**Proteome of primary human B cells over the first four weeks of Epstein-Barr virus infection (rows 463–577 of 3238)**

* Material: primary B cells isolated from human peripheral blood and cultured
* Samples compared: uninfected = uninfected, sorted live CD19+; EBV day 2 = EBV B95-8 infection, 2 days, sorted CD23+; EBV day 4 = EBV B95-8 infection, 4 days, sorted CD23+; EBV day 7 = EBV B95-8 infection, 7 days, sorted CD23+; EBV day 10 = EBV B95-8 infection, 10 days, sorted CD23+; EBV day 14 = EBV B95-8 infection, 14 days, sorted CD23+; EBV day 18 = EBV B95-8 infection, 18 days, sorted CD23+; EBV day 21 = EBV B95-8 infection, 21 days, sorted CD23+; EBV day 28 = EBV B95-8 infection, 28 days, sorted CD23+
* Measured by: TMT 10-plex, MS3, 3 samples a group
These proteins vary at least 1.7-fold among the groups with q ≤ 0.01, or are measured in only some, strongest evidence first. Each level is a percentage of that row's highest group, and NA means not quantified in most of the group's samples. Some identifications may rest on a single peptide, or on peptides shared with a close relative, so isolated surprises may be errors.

| gene name | description | matched species | uninfected | EBV day 2 | EBV day 4 | EBV day 7 | EBV day 10 | EBV day 14 | EBV day 18 | EBV day 21 | EBV day 28 |
| --- | --- | --- | --- | --- | --- | --- | --- | --- | --- | --- | --- |
| GMPR | GMP reductase 1 | Homo sapiens | 16 | 20 | 46 | 79 | 96 | 91 | 100 | 92 | 96 |
| BST2 | Bone marrow stromal antigen 2 | Homo sapiens | 24 | 37 | 54 | 62 | 63 | 73 | 73 | 84 | 100 |
| TMEM263 | Transmembrane protein 263 | Homo sapiens | 35 | 23 | 40 | 51 | 66 | 81 | 100 | 91 | 86 |
| SMC5 | Structural maintenance of chromosomes protein 5 | Homo sapiens | 100 | 31 | 25 | 34 | 43 | 49 | 46 | 50 | 49 |
| MAP2K6 | Dual specificity mitogen-activated protein kinase kinase 6 | Homo sapiens | 70 | 39 | 18 | 52 | 73 | 100 | 99 | 90 | 96 |
| ARID3A | AT-rich interactive domain-containing protein 3A | Homo sapiens | 26 | 27 | 57 | 64 | 78 | 82 | 93 | 90 | 100 |
| PRICKLE1 | Prickle-like protein 1 | Homo sapiens | 100 | 38 | 19 | 21 | 19 | 12 | 13 | 12 | 10 |
| RGS19 | Regulator of G-protein signaling 19 | Homo sapiens | 100 | 61 | 33 | 30 | 30 | 28 | 28 | 24 | 23 |
| OCC1 | Overexpressed in colon carcinoma 1 protein | Homo sapiens | 29 | 12 | 45 | 61 | 71 | 76 | 76 | 92 | 100 |
| ALDH3A2 | Aldehyde dehydrogenase family 3 member A2 | Homo sapiens | 52 | 31 | 44 | 66 | 84 | 84 | 100 | 92 | 87 |
| ZNF446 | Zinc finger protein 446 | Homo sapiens | 100 | 62 | 33 | 29 | 30 | 30 | 37 | 37 | 36 |
| PDP1 | [Pyruvate dehydrogenase [acetyl-transferring]]-phosphatase 1, mitochondrial | Homo sapiens | 100 | 54 | 23 | 22 | 24 | 25 | 23 | 21 | 19 |
| HEBP2 | Heme-binding protein 2 | Homo sapiens | 100 | 64 | 32 | 26 | 25 | 24 | 24 | 23 | 22 |
| HMGB1 | High mobility group protein B1 | Homo sapiens | 100 | 60 | 35 | 33 | 31 | 27 | 30 | 29 | 30 |
| SMC6 | Structural maintenance of chromosomes protein 6 | Homo sapiens | 100 | 16 | 17 | 32 | 40 | 49 | 50 | 51 | 49 |
| ADARB1 | Double-stranded RNA-specific editase 1 | Homo sapiens | 100 | 49 | 21 | 9 | 6 | 5 | 4 | 4 | 4 |
| SPI1 | Transcription factor PU.1 | Homo sapiens | 100 | 63 | 31 | 25 | 22 | 18 | 19 | 21 | 21 |
| PCIF1 | mRNA (2'-O-methyladenosine-N(6)-)-methyltransferase | Homo sapiens | 100 | 59 | 28 | 27 | 29 | 28 | 29 | 29 | 29 |
| ITGAV | Integrin alpha-V | Homo sapiens | 18 | 47 | 100 | 83 | 74 | 74 | 66 | 68 | 92 |
| ATM | Serine-protein kinase ATM | Homo sapiens | 100 | 54 | 33 | 35 | 33 | 35 | 33 | 31 | 33 |
| MAD2L1 | Mitotic spindle assembly checkpoint protein MAD2A | Homo sapiens | 30 | 27 | 100 | 81 | 76 | 79 | 79 | 78 | 75 |
| FAM111A | Serine protease FAM111A | Homo sapiens | 23 | 23 | 100 | 77 | 72 | 62 | 63 | 68 | 57 |
| TERF1 | Telomeric repeat-binding factor 1 | Homo sapiens | 100 | 74 | 35 | 31 | 31 | 31 | 30 | 28 | 33 |
| CASP8 | Caspase-8 | Homo sapiens | 100 | 89 | 46 | 33 | 28 | 28 | 30 | 29 | 36 |
| CLIP2 | CAP-Gly domain-containing linker protein 2 | Homo sapiens | 52 | 33 | 38 | 64 | 76 | 85 | 86 | 95 | 100 |
| PTPRE | Receptor-type tyrosine-protein phosphatase epsilon | Homo sapiens | 32 | 100 | 58 | 52 | 43 | 37 | 29 | 30 | 25 |
| HDLBP | Vigilin | Homo sapiens | 25 | 48 | 59 | 66 | 75 | 83 | 93 | 94 | 100 |
| NSMCE3 | Non-structural maintenance of chromosomes element 3 homolog | Homo sapiens | 100 | 39 | 32 | 37 | 44 | 49 | 50 | 49 | 49 |
| MAZ | Myc-associated zinc finger protein | Homo sapiens | 100 | 68 | 25 | 26 | 27 | 26 | 27 | 25 | 31 |
| MLLT3 | Protein AF-9 | Homo sapiens | 24 | 29 | 40 | 58 | 77 | 76 | 97 | 89 | 100 |
| NUDT1 | Oxidized purine nucleoside triphosphate hydrolase | Homo sapiens | 21 | 35 | 100 | 88 | 80 | 74 | 66 | 80 | 72 |
| GEN1 | Flap endonuclease GEN homolog 1 | Homo sapiens | 22 | 42 | 100 | 82 | 66 | 65 | 47 | 62 | 70 |
| CAMKK1 | Calcium/calmodulin-dependent protein kinase kinase 1 | Homo sapiens | 40 | 100 | 62 | 44 | 34 | 29 | 19 | 22 | 17 |
| CD83 | CD83 antigen | Homo sapiens | 65 | 100 | 84 | 45 | 25 | 27 | 17 | 21 | 25 |
| SELENOH | Selenoprotein H | Homo sapiens | 100 | 44 | 22 | 20 | 19 | 20 | 21 | 18 | 20 |
| SH3BGRL3 | SH3 domain-binding glutamic acid-rich-like protein 3 | Homo sapiens | 100 | 70 | 27 | 21 | 25 | 23 | 27 | 24 | 22 |
| AFF3 | AF4/FMR2 family member 3 | Homo sapiens | 100 | 60 | 43 | 36 | 31 | 32 | 27 | 21 | 22 |
| TES | Testin | Homo sapiens | 100 | 55 | 28 | 30 | 35 | 35 | 42 | 38 | 38 |
| METTL2A | tRNA N(3)-cytidine methyltransferase METTL2A | Homo sapiens | 25 | 99 | 100 | 88 | 80 | 80 | 66 | 81 | 80 |
| KLHL6 | Kelch-like protein 6 | Homo sapiens | 100 | 75 | 48 | 36 | 29 | 25 | 25 | 25 | 20 |
| KIF1C | Kinesin-like protein KIF1C | Homo sapiens | 32 | 33 | 59 | 69 | 77 | 77 | 82 | 92 | 100 |
| ECHDC1 | Ethylmalonyl-CoA decarboxylase | Homo sapiens | 100 | 66 | 42 | 37 | 39 | 39 | 40 | 36 | 35 |
| MTHFD1L | Monofunctional C1-tetrahydrofolate synthase, mitochondrial | Homo sapiens | 21 | 81 | 100 | 77 | 72 | 68 | 67 | 70 | 68 |
| IGLL5 | Immunoglobulin lambda-like polypeptide 5 | Homo sapiens | 21 | 15 | 19 | 30 | 44 | 56 | 100 | 86 | 97 |
| BKRF4 | Tegument protein BKRF4 | Epstein-Barr virus | 6 | 100 | 36 | 12 | 7 | 5 | 9 | 12 | 9 |
| MCM8 | DNA helicase MCM8 | Homo sapiens | 20 | 31 | 100 | 76 | 68 | 65 | 58 | 64 | 57 |
| PDPR | Pyruvate dehydrogenase phosphatase regulatory subunit, mitochondrial | Homo sapiens | 100 | 44 | 25 | 25 | 24 | 25 | 26 | 25 | 24 |
| INPP5D | Phosphatidylinositol 3,4,5-trisphosphate 5-phosphatase 1 | Homo sapiens | 100 | 72 | 44 | 40 | 39 | 37 | 35 | 33 | 32 |
| RETSAT | All-trans-retinol 13,14-reductase | Homo sapiens | 23 | 38 | 87 | 86 | 81 | 83 | 78 | 81 | 100 |
| MAP4K4 | Mitogen-activated protein kinase kinase kinase kinase 4 | Homo sapiens | 100 | 80 | 100 | 81 | 64 | 42 | 33 | 25 | 21 |
| ITGB3 | Integrin beta-3 | Homo sapiens | 85 | 100 | 62 | 32 | 21 | 18 | 13 | 15 | 21 |
| ALDH5A1 | Succinate-semialdehyde dehydrogenase, mitochondrial | Homo sapiens | 100 | 55 | 23 | 25 | 24 | 26 | 25 | 23 | 22 |
| BUB1B | Mitotic checkpoint serine/threonine-protein kinase BUB1 beta | Homo sapiens | 11 | 25 | 97 | 96 | 90 | 100 | 68 | 93 | 75 |
| PRIM1 | DNA primase small subunit | Homo sapiens | 19 | 26 | 100 | 79 | 67 | 68 | 62 | 63 | 55 |
| PRORP | Mitochondrial ribonuclease P catalytic subunit | Homo sapiens | 28 | 58 | 100 | 90 | 84 | 85 | 81 | 85 | 75 |
| METTL2B | tRNA N(3)-cytidine methyltransferase METTL2B | Homo sapiens | 18 | 86 | 100 | 81 | 65 | 68 | 58 | 66 | 57 |
| JADE2 | E3 ubiquitin-protein ligase Jade-2 | Homo sapiens | 100 | 46 | 39 | 34 | 32 | 28 | 26 | 27 | 28 |
| ALCAM | CD166 antigen | Homo sapiens | 35 | 26 | 39 | 55 | 62 | 78 | 78 | 82 | 100 |
| PPP3CA | Protein phosphatase 3 catalytic subunit alpha | Homo sapiens | 100 | 63 | 42 | 44 | 46 | 44 | 43 | 40 | 33 |
| GLOD4 | Glyoxalase domain-containing protein 4 | Homo sapiens | 100 | 58 | 38 | 34 | 35 | 34 | 36 | 34 | 34 |
| PTEN | Phosphatidylinositol 3,4,5-trisphosphate 3-phosphatase and dual-specificity protein phosphatase PTEN | Homo sapiens | 30 | 44 | 68 | 85 | 100 | 99 | 99 | 90 | 95 |
| CBR3 | Carbonyl reductase [NADPH] 3 | Homo sapiens | 100 | 49 | 37 | 35 | 27 | 23 | 20 | 21 | 22 |
| LIG1 | DNA ligase 1 | Homo sapiens | 25 | 27 | 100 | 75 | 66 | 62 | 60 | 60 | 58 |
| CEP135 | Centrosomal protein of 135 kDa | Homo sapiens | 100 | 60 | 35 | 32 | 31 | 33 | 31 | 30 | 30 |
| CD37 | Leukocyte antigen CD37 | Homo sapiens | 100 | 44 | 26 | 18 | 17 | 15 | 17 | 15 | 20 |
| ATP2C1 | Calcium-transporting ATPase type 2C member 1 | Homo sapiens | 30 | 40 | 63 | 68 | 74 | 86 | 89 | 95 | 100 |
| EML3 | Echinoderm microtubule-associated protein-like 3 | Homo sapiens | 100 | 63 | 50 | 42 | 41 | 34 | 38 | 37 | 37 |
| PLD1 | Phospholipase D1 | Homo sapiens | 19 | 32 | 38 | 46 | 53 | 64 | 61 | 69 | 100 |
| MAP2K3 | Dual specificity mitogen-activated protein kinase kinase 3 | Homo sapiens | 100 | 49 | 27 | 27 | 32 | 31 | 34 | 33 | 29 |
| MSTO1 | Protein misato homolog 1 | Homo sapiens | 25 | 74 | 98 | 88 | 90 | 79 | 83 | 92 | 100 |
| RIPOR2 | Rho family-interacting cell polarization regulator 2 | Homo sapiens | 100 | 22 | 30 | 31 | 29 | 25 | 30 | 26 | 25 |
| SERPINH1 | Serpin H1 | Homo sapiens | 15 | 15 | 32 | 51 | 62 | 81 | 87 | 93 | 100 |
| PYCR3 | Pyrroline-5-carboxylate reductase 3 | Homo sapiens | 100 | 63 | 34 | 27 | 29 | 26 | 31 | 29 | 34 |
| TTC9 | Tetratricopeptide repeat protein 9A | Homo sapiens | 100 | 52 | 25 | 23 | 27 | 24 | 27 | 23 | 26 |
| ANO10 | Anoctamin-10 | Homo sapiens | 29 | 27 | 34 | 36 | 42 | 52 | 61 | 67 | 100 |
| PRMT3 | Protein arginine N-methyltransferase 3 | Homo sapiens | 22 | 58 | 100 | 73 | 67 | 54 | 56 | 58 | 60 |
| POLR3G | DNA-directed RNA polymerase III subunit RPC7 | Homo sapiens | 11 | 100 | 93 | 93 | 78 | 87 | 52 | 77 | 77 |
| MCP | Major capsid protein | Epstein-Barr virus | 4 | 100 | 57 | 28 | 23 | 21 | 15 | 20 | 20 |
| DNPEP | Aspartyl aminopeptidase | Homo sapiens | 100 | 63 | 39 | 34 | 32 | 31 | 30 | 31 | 27 |
| ASNS | Asparagine synthetase [glutamine-hydrolyzing] | Homo sapiens | 17 | 80 | 100 | 79 | 75 | 81 | 77 | 95 | 78 |
| SYK | Tyrosine-protein kinase SYK | Homo sapiens | 100 | 43 | 32 | 32 | 31 | 29 | 30 | 28 | 27 |
| TBC1D2B | TBC1 domain family member 2B | Homo sapiens | 44 | 33 | 51 | 68 | 86 | 91 | 98 | 96 | 100 |
| SPC25 | Kinetochore protein Spc25 | Homo sapiens | 15 | 3 | 63 | 100 | 63 | 55 | 60 | 58 | 49 |
| PGM3 | Phosphoacetylglucosamine mutase | Homo sapiens | 39 | 30 | 50 | 64 | 76 | 81 | 98 | 93 | 100 |
| ARHGAP45 | Rho GTPase-activating protein 45 | Homo sapiens | 100 | 59 | 38 | 37 | 38 | 35 | 38 | 36 | 34 |
| PPA1 | Inorganic pyrophosphatase | Homo sapiens | 35 | 61 | 91 | 92 | 99 | 95 | 99 | 100 | 96 |
| APEX1 | DNA repair nuclease/redox regulator APEX1 | Homo sapiens | 100 | 66 | 39 | 34 | 32 | 32 | 34 | 30 | 30 |
| SSBP4 | Single-stranded DNA-binding protein 4 | Homo sapiens | 26 | 36 | 98 | 100 | 87 | 91 | 80 | 86 | 77 |
| PLEKHO1 | Pleckstrin homology domain-containing family O member 1 | Homo sapiens | 100 | 62 | 34 | 38 | 34 | 35 | 33 | 34 | 36 |
| NSFL1C | NSFL1 cofactor p47 | Homo sapiens | 100 | 78 | 51 | 44 | 40 | 40 | 39 | 38 | 38 |
| TONSL | Tonsoku-like protein | Homo sapiens | 25 | 31 | 91 | 100 | 95 | 84 | 81 | 82 | 90 |
| MAP2 | Microtubule-associated protein 2 | Homo sapiens | 100 | 62 | 48 | 51 | 42 | 30 | 27 | 23 | 21 |
| LDHA | L-lactate dehydrogenase A chain | Homo sapiens | 22 | 30 | 63 | 77 | 86 | 93 | 100 | 83 | 77 |
| H2BC18 | Histone H2B type 2-F | Homo sapiens | 100 | 62 | 27 | 27 | 27 | 26 | 29 | 28 | 30 |
| GIMAP5 | GTPase IMAP family member 5 | Homo sapiens | 12 | 25 | 46 | 84 | 91 | 98 | 100 | 85 | 58 |
| PACS1 | Phosphofurin acidic cluster sorting protein 1 | Homo sapiens | 100 | 54 | 35 | 32 | 33 | 29 | 37 | 31 | 32 |
| BID | BH3-interacting domain death agonist | Homo sapiens | 21 | 46 | 100 | 98 | 99 | 86 | 82 | 75 | 74 |
| ING1 | Inhibitor of growth protein 1 | Homo sapiens | 100 | 55 | 35 | 34 | 31 | 31 | 31 | 31 | 30 |
| SEC24A | Protein transport protein Sec24A | Homo sapiens | 25 | 38 | 49 | 53 | 73 | 84 | 100 | 84 | 96 |
| HEBP1 | Heme-binding protein 1 | Homo sapiens | 100 | 65 | 59 | 46 | 39 | 34 | 25 | 23 | 17 |
| HELB | DNA helicase B | Homo sapiens | 25 | 56 | 92 | 93 | 93 | 97 | 88 | 100 | 82 |
| ADAM9 | Disintegrin and metalloproteinase domain-containing protein 9 | Homo sapiens | 17 | 14 | 43 | 48 | 60 | 70 | 77 | 80 | 100 |
| CMAS | N-acylneuraminate cytidylyltransferase | Homo sapiens | 100 | 60 | 32 | 28 | 30 | 31 | 33 | 32 | 33 |
| OAS2 | 2'-5'-oligoadenylate synthase 2 | Homo sapiens | 27 | 36 | 83 | 98 | 98 | 98 | 100 | 89 | 89 |
| APPL1 | DCC-interacting protein 13-alpha | Homo sapiens | 100 | 50 | 35 | 34 | 35 | 34 | 37 | 35 | 32 |
| HMGB3 | High mobility group protein B3 | Homo sapiens | 15 | 11 | 34 | 61 | 68 | 72 | 100 | 86 | 97 |
| MTRR | Methionine synthase reductase | Homo sapiens | 22 | 71 | 100 | 86 | 88 | 87 | 72 | 78 | 95 |
| PWWP2B | PWWP domain-containing protein 2B | Homo sapiens | 100 | 83 | 58 | 50 | 42 | 32 | 25 | 25 | 27 |
| DGKA | Diacylglycerol kinase alpha | Homo sapiens | 100 | 60 | 38 | 38 | 38 | 36 | 36 | 33 | 29 |
| PLSCR1 | Phospholipid scramblase 1 | Homo sapiens | 21 | 78 | 100 | 95 | 62 | 66 | 61 | 58 | 65 |
| LYN | Tyrosine-protein kinase Lyn | Homo sapiens | 100 | 59 | 40 | 31 | 30 | 27 | 26 | 25 | 22 |
| NCAPD3 | Condensin-2 complex subunit D3 | Homo sapiens | 14 | 17 | 95 | 100 | 85 | 91 | 80 | 82 | 66 |
| ICAM1 | Intercellular adhesion molecule 1 | Homo sapiens | 20 | 33 | 33 | 54 | 51 | 86 | 68 | 76 | 100 |
| UCK2 | Uridine-cytidine kinase 2 | Homo sapiens | 19 | 100 | 91 | 65 | 54 | 57 | 43 | 52 | 49 |
| ABHD12 | Lysophosphatidylserine lipase ABHD12 | Homo sapiens | 42 | 30 | 40 | 59 | 71 | 82 | 93 | 90 | 100 |